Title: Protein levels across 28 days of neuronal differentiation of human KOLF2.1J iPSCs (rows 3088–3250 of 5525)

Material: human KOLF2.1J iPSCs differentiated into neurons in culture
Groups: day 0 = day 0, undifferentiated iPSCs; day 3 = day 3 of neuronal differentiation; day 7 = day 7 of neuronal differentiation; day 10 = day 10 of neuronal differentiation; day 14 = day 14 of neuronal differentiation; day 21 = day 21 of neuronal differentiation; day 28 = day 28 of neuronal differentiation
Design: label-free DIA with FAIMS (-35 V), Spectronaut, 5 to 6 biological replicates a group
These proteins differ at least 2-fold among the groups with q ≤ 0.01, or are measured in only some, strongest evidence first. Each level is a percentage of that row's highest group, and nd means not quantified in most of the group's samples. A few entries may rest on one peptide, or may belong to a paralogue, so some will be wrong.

Gene,Protein id,Description,day 0,day 3,day 7,day 10,day 14,day 21,day 28
ATP5PO,P48047,"ATP synthase peripheral stalk subunit OSCP, mitochondrial",35,44,76,79,100,93,96
BRINP1,O60477,BMP/retinoic acid-inducible neural-specific protein 1,68,nd,nd,nd,24,37,100
ZZEF1,O43149,Zinc finger ZZ-type and EF-hand domain-containing protein 1,42,60,79,100,92,93,79
BPNT1,O95861,"3'(2'),5'-bisphosphate nucleotidase 1",22,36,66,98,100,80,56
GRAMD4,Q6IC98,GRAM domain-containing protein 4,27,33,67,73,81,100,81
SHPRH,Q149N8,E3 ubiquitin-protein ligase SHPRH,65,100,70,43,37,35,45
CPZ,Q66K79,Carboxypeptidase Z,100,58,nd,32,24,16,15
NR2C2,P49116,Nuclear receptor subfamily 2 group C member 2,27,52,56,56,63,66,100
PAFAH1B2,P68402,Platelet-activating factor acetylhydrolase IB subunit alpha2,34,27,33,66,100,71,57
ENTPD6,O75354,Ectonucleoside triphosphate diphosphohydrolase 6,38,77,100,77,82,99,90
PHGDH,O43175,D-3-phosphoglycerate dehydrogenase,100,58,48,67,74,49,75
HS2ST1,Q7LGA3,Heparan sulfate 2-O-sulfotransferase 1,67,100,48,38,36,39,46
HMGN5,P82970,High mobility group nucleosome-binding domain-containing protein 5,100,78,32,38,18,nd,nd
PSME4,Q14997,Proteasome activator complex subunit 4,87,100,67,62,58,54,47
ERCC4,Q92889,DNA repair endonuclease XPF,39,100,98,94,88,69,65
DENND4B,O75064,DENN domain-containing protein 4B,35,29,45,67,72,100,100
PLS1,Q14651,Plastin-1,100,30,nd,nd,nd,nd,nd
PMM1,Q92871,Phosphomannomutase 1,51,61,nd,35,40,99,100
CDKN1B,P46527,Cyclin-dependent kinase inhibitor 1B,29,23,100,88,52,52,50
MAPKAPK2,P49137,MAP kinase-activated protein kinase 2,40,100,42,25,nd,nd,nd
TOP3B,O95985,DNA topoisomerase 3-beta-1,98,100,56,51,50,49,43
TFPI2,P48307,Tissue factor pathway inhibitor 2,63,100,20,nd,nd,nd,nd
STX6,O43752,Syntaxin-6,100,37,56,71,75,79,90
CACNG7,P62955,Voltage-dependent calcium channel gamma-7 subunit,nd,23,97,100,94,98,78
GDE1,Q9NZC3,Glycerophosphodiester phosphodiesterase 1,36,21,30,53,95,62,100
AKAP9,Q99996,A-kinase anchor protein 9,46,48,69,100,98,95,77
MNAT1,P51948,CDK-activating kinase assembly factor MAT1,100,47,30,23,26,22,28
COMT,P21964,Catechol O-methyltransferase,36,51,78,71,76,80,100
TPST2,O60704,Protein-tyrosine sulfotransferase 2,100,26,19,nd,22,nd,nd
SDF2,Q99470,Stromal cell-derived factor 2,33,46,91,100,96,98,91
KIRREL3,Q8IZU9,Kin of IRRE-like protein 3,nd,nd,nd,27,62,100,nd
PABPC1,P11940,Polyadenylate-binding protein 1,100,59,47,44,43,43,42
DNAJC3,Q13217,DnaJ homolog subfamily C member 3,100,95,40,28,29,31,31
PLPPR4,Q7Z2D5,Phospholipid phosphatase-related protein type 4,nd,nd,nd,nd,13,47,100
UPP1,Q16831,Uridine phosphorylase 1,100,38,17,16,20,nd,nd
ANLN,Q9NQW6,Anillin,100,46,11,15,16,24,nd
PLEKHA1,Q9HB21,Pleckstrin homology domain-containing family A member 1,29,25,44,28,51,66,100
ETFB,P38117,Electron transfer flavoprotein subunit beta,45,58,61,98,100,88,76
MSANTD7,A0A1W2PQ72,Myb/SANT-like DNA-binding domain-containing protein 7,27,99,95,100,76,63,86
LARGE2,Q8N3Y3,Xylosyl- and glucuronyltransferase LARGE2,100,12,37,nd,nd,nd,nd
CASZ1,Q86V15,Zinc finger protein castor homolog 1,nd,30,100,95,98,81,58
NUP85,Q9BW27,Nuclear pore complex protein Nup85,94,100,89,58,61,54,40
PTGR3,Q8N4Q0,Prostaglandin reductase 3,nd,50,58,69,64,83,100
IARS2,Q9NSE4,"Isoleucine--tRNA ligase, mitochondrial",38,39,56,77,74,83,100
PELP1,Q8IZL8,"Proline-, glutamic acid- and leucine-rich protein 1",100,75,67,60,58,53,44
GOPC,Q9HD26,Golgi-associated PDZ and coiled-coil motif-containing protein,55,47,43,71,86,93,100
SEC13,P55735,Protein SEC13 homolog,29,58,100,91,76,76,70
DDX3X,A0A0D9SF53,RNA helicase,100,84,62,54,47,49,47
EHBP1,Q8NDI1,EH domain-binding protein 1,64,46,52,79,81,97,100
INTS7,Q9NVH2,Integrator complex subunit 7,66,100,69,48,45,37,25
ADCY1,Q08828,Adenylate cyclase type 1,nd,nd,30,46,88,100,88
NUFIP1,Q9UHK0,FMR1-interacting protein NUFIP1,100,20,nd,nd,11,nd,nd
CLIC4,Q9Y696,Chloride intracellular channel protein 4,100,70,59,62,52,36,33
SPTLC2,O15270,Serine palmitoyltransferase 2,100,50,45,41,44,53,46
CCDC12,Q8WUD4,Coiled-coil domain-containing protein 12,100,85,46,29,18,20,42
COCH,O43405,Cochlin,nd,nd,nd,37,64,92,100
TLK1,Q9UKI8,Serine/threonine-protein kinase tousled-like 1,100,87,18,nd,nd,nd,nd
RAB1B,Q9H0U4,Ras-related protein Rab-1B,16,43,61,70,85,98,100
ENDOG,Q14249,"Endonuclease G, mitochondrial",100,79,79,62,44,34,18
DYSF,O75923,Dysferlin,100,34,29,43,75,79,60
DUS1L,Q6P1R4,tRNA-dihydrouridine(16/17) synthase [NAD(P)(+)]-like,97,100,54,41,24,27,24
TCEAL4,Q96EI5,Transcription elongation factor A protein-like 4,100,64,18,26,16,20,28
NCS1,P62166,Neuronal calcium sensor 1,20,52,58,64,76,100,91
EPB41L4A,Q9HCS5,Band 4.1-like protein 4A,nd,41,100,44,31,30,40
FAF1,Q9UNN5,FAS-associated factor 1,70,72,38,68,68,82,100
METTL5,Q9NRN9,rRNA N(6)-adenosine-methyltransferase METTL5,100,67,29,33,31,31,29
GNPDA1,P46926,Glucosamine-6-phosphate deaminase 1,100,70,44,62,65,60,60
IDH3A,P50213,"Isocitrate dehydrogenase [NAD] subunit alpha, mitochondrial",16,28,34,37,67,66,100
NOL8,Q76FK4,Nucleolar protein 8,100,71,52,29,35,39,28
POLA2,Q14181,DNA polymerase alpha subunit B,100,81,6,8,nd,nd,nd
CTNNA1,P35221,Catenin alpha-1,100,65,86,68,53,46,68
STAT5B,P51692,Signal transducer and activator of transcription 5B,100,74,29,35,67,61,48
CTH,P32929,Cystathionine gamma-lyase,100,85,49,65,64,40,33
PLEKHF1,Q96S99,Pleckstrin homology domain-containing family F member 1,100,13,23,24,33,37,70
PREP,P48147,Prolyl endopeptidase,47,93,95,95,97,100,96
GRAMD1A,Q96CP6,Protein Aster-A,77,41,78,81,96,100,98
H1-2,P16403,Histone H1.2,41,100,88,51,37,30,33
SFRP2,Q96HF1,Secreted frizzled-related protein 2,100,13,nd,nd,nd,nd,nd
CCDC152,Q4G0S7,Coiled-coil domain-containing protein 152,100,75,19,nd,nd,nd,nd
RABL2B,Q9UNT1,Rab-like protein 2B,23,61,57,85,100,98,93
LINGO2,Q7L985,Leucine-rich repeat and immunoglobulin-like domain-containing nogo receptor-interacting protein 2,nd,nd,nd,nd,21,77,100
TKT,P29401,Transketolase,100,48,46,57,61,60,58
RAB23,Q9ULC3,Ras-related protein Rab-23,38,38,46,52,71,81,100
LIMS1,P48059,LIM and senescent cell antigen-like-containing domain protein 1,100,95,51,50,43,38,42
RSRC1,Q96IZ7,Serine/Arginine-related protein 53,59,100,59,42,29,21,19
PRKAG1,P54619,5'-AMP-activated protein kinase subunit gamma-1,28,50,55,83,91,97,100
NDUFB4,O95168,NADH dehydrogenase [ubiquinone] 1 beta subcomplex subunit 4,27,28,71,86,71,100,74
MAGED2,Q9UNF1,Melanoma-associated antigen D2,100,68,45,42,35,36,41
FAH,P16930,Fumarylacetoacetase,100,41,44,45,60,77,99
PPM1B,O75688,Protein phosphatase 1B,100,44,51,78,88,85,84
MGST3,O14880,"Glutathione S-transferase 3, mitochondrial",26,21,79,34,79,100,85
SDSL,Q96GA7,Serine dehydratase-like,18,67,31,60,71,100,85
CENPH,Q9H3R5,Centromere protein H,100,54,14,nd,nd,nd,nd
EIF2S2,P20042,Eukaryotic translation initiation factor 2 subunit 2,100,75,59,56,53,45,56
SLC44A5,Q8NCS7,Choline transporter-like protein 5,20,nd,57,73,82,80,100
TBC1D17,Q9HA65,TBC1 domain family member 17,61,42,60,71,83,100,96
MCAM,P43121,Cell surface glycoprotein MUC18,42,48,100,46,45,57,72
UBE2J1,Q9Y385,Ubiquitin-conjugating enzyme E2 J1,37,39,81,64,56,57,100
NIF3L1,Q9GZT8,NIF3-like protein 1,100,82,29,53,45,44,59
MAD1L1,Q9Y6D9,Mitotic spindle assembly checkpoint protein MAD1,97,100,81,62,54,48,38
VPS8,Q8N3P4,Vacuolar protein sorting-associated protein 8 homolog,35,52,82,83,100,89,92
XAB2,Q9HCS7,Pre-mRNA-splicing factor SYF1,71,100,75,56,51,47,37
VWDE,A0A3B3IT21,von Willebrand factor D and EGF domains,100,61,56,50,27,46,37
MAGI3,Q5TCQ9,"Membrane-associated guanylate kinase, WW and PDZ domain-containing protein 3",21,34,43,76,73,80,100
PITPNB,P48739,Phosphatidylinositol transfer protein beta isoform,100,90,65,74,55,45,41
WFIKKN1,Q96NZ8,"WAP, Kazal, immunoglobulin, Kunitz and NTR domain-containing protein 1",21,84,100,61,31,nd,nd
PODXL,O00592,Podocalyxin,100,14,nd,nd,nd,nd,nd
TAFA2,Q8N3H0,Chemokine-like protein TAFA-2,nd,nd,nd,nd,20,53,100
SLC25A40,Q8TBP6,Mitochondrial glutathione transporter SLC25A40,36,100,96,62,65,74,89
ANKRD28,O15084,Serine/threonine-protein phosphatase 6 regulatory ankyrin repeat subunit A,54,41,86,100,86,69,47
BACC1,Q8IXM2,BPTF-associated chromatin complex component 1,24,73,100,80,60,51,30
MIPEP,Q99797,Mitochondrial intermediate peptidase,100,67,30,34,37,37,37
PPIL4,Q8WUA2,Peptidyl-prolyl cis-trans isomerase-like 4,85,100,75,66,56,46,49
SAMM50,Q9Y512,Sorting and assembly machinery component 50 homolog,43,60,92,83,95,100,85
BLTP1,Q2LD37,Bridge-like lipid transfer protein family member 1,42,26,43,42,63,100,99
ARL3,P36405,ADP-ribosylation factor-like protein 3,30,41,74,94,99,93,100
MRPL55,Q7Z7F7,Large ribosomal subunit protein mL55,100,91,16,21,13,13,11
HSPBP1,Q9NZL4,Hsp70-binding protein 1,100,28,26,35,42,35,19
FERMT2,Q96AC1,Fermitin family homolog 2,100,79,69,73,63,51,47
FCHSD1,Q86WN1,F-BAR and double SH3 domains protein 1,98,34,26,39,47,60,100
RPA3,P35244,Replication protein A 14 kDa subunit,100,98,37,33,33,37,27
CTCF,P49711,Transcriptional repressor CTCF,66,100,100,49,33,43,40
DCTN2,Q13561,Dynactin subunit 2,30,61,81,100,89,81,66
ZNF444,Q8N0Y2,Zinc finger protein 444,100,91,72,34,22,nd,nd
GPATCH11,Q8N954,G patch domain-containing protein 11,20,100,50,46,47,28,27
PRPF3,O43395,U4/U6 small nuclear ribonucleoprotein Prp3,100,90,78,56,48,44,44
ANGPTL2,Q9UKU9,Angiopoietin-related protein 2,40,100,55,38,29,21,nd
SH3BP4,Q9P0V3,SH3 domain-binding protein 4,100,86,55,56,40,28,35
MMP15,P51511,Matrix metalloproteinase-15,100,60,27,39,36,42,nd
GEMIN8,Q9NWZ8,Gem-associated protein 8,100,37,nd,nd,11,nd,nd
CCDC51,Q96ER9,Mitochondrial potassium channel,36,28,52,61,59,77,100
ASPHD1,Q5U4P2,Aspartate beta-hydroxylase domain-containing protein 1,25,33,100,91,83,89,86
FKBP8,Q14318,Peptidyl-prolyl cis-trans isomerase FKBP8,100,68,90,74,63,63,49
AOX1,Q06278,Aldehyde oxidase,15,44,14,19,42,81,100
PI4K2B,Q8TCG2,Phosphatidylinositol 4-kinase type 2-beta,46,37,38,84,95,96,100
LRRFIP2,Q9Y608,Leucine-rich repeat flightless-interacting protein 2,47,35,48,62,71,88,100
TRAK1,Q9UPV9,Trafficking kinesin-binding protein 1,12,33,100,90,60,40,24
DNAJB1,P25685,DnaJ homolog subfamily B member 1,94,84,50,60,68,76,100
GATAD2B,Q8WXI9,Transcriptional repressor p66-beta,88,100,74,57,50,48,43
CYP20A1,Q6UW02,Cytochrome P450 20A1,100,99,87,56,48,37,42
GYS1,P13807,"Glycogen [starch] synthase, muscle",45,100,96,76,71,79,80
GRK2,P25098,Beta-adrenergic receptor kinase 1,41,58,42,71,93,100,92
TMEM121B,Q9BXQ6,Transmembrane protein 121B,nd,nd,32,66,93,100,82
DSE,Q9UL01,Dermatan-sulfate epimerase,100,16,nd,nd,nd,nd,nd
DNAJC21,Q5F1R6,DnaJ homolog subfamily C member 21,100,78,26,27,10,15,17
TFDP1,Q14186,Transcription factor Dp-1,17,16,24,43,57,100,78
GPALPP1,Q8IXQ4,GPALPP motifs-containing protein 1,63,100,37,32,27,25,22
GPN3,Q9UHW5,GPN-loop GTPase 3,100,89,36,50,30,43,25
WWC3,Q9ULE0,Protein WWC3,46,100,16,nd,nd,nd,nd
PDE3B,Q13370,"cGMP-inhibited 3',5'-cyclic phosphodiesterase 3B",100,90,55,32,22,33,nd
RPS4Y1,P22090,"Small ribosomal subunit protein eS4, Y isoform 1",98,100,59,46,41,38,36
MAGED1,Q9Y5V3,Melanoma-associated antigen D1,100,74,49,42,34,41,35
CILP2,Q8IUL8,Cartilage intermediate layer protein 2,44,100,62,33,20,45,44
ALKBH8,Q96BT7,tRNA (carboxymethyluridine(34)-5-O)-methyltransferase ALKBH8,100,58,18,28,31,44,nd
POLR1E,Q9GZS1,DNA-directed RNA polymerase I subunit RPA49,100,64,45,36,29,28,54
ECD,O95905,Protein ecdysoneless homolog,100,43,24,37,28,30,31
KIF1A,Q12756,Kinesin-like protein KIF1A,88,44,69,75,76,82,100
SCARF2,Q96GP6,Scavenger receptor class F member 2,38,100,20,nd,nd,45,83
PTPRE,P23469,Receptor-type tyrosine-protein phosphatase epsilon,30,21,nd,nd,19,45,100
RTL1,A6NKG5,Retrotransposon-like protein 1,41,86,85,100,89,91,80
RAB6A,P20340,Ras-related protein Rab-6A,33,41,97,93,92,100,94
SRA1,Q9HD15,Steroid receptor RNA activator 1,100,85,22,41,36,39,nd
BUD23,O43709,18S rRNA (guanine-N(7))-methyltransferase,100,92,36,43,31,26,nd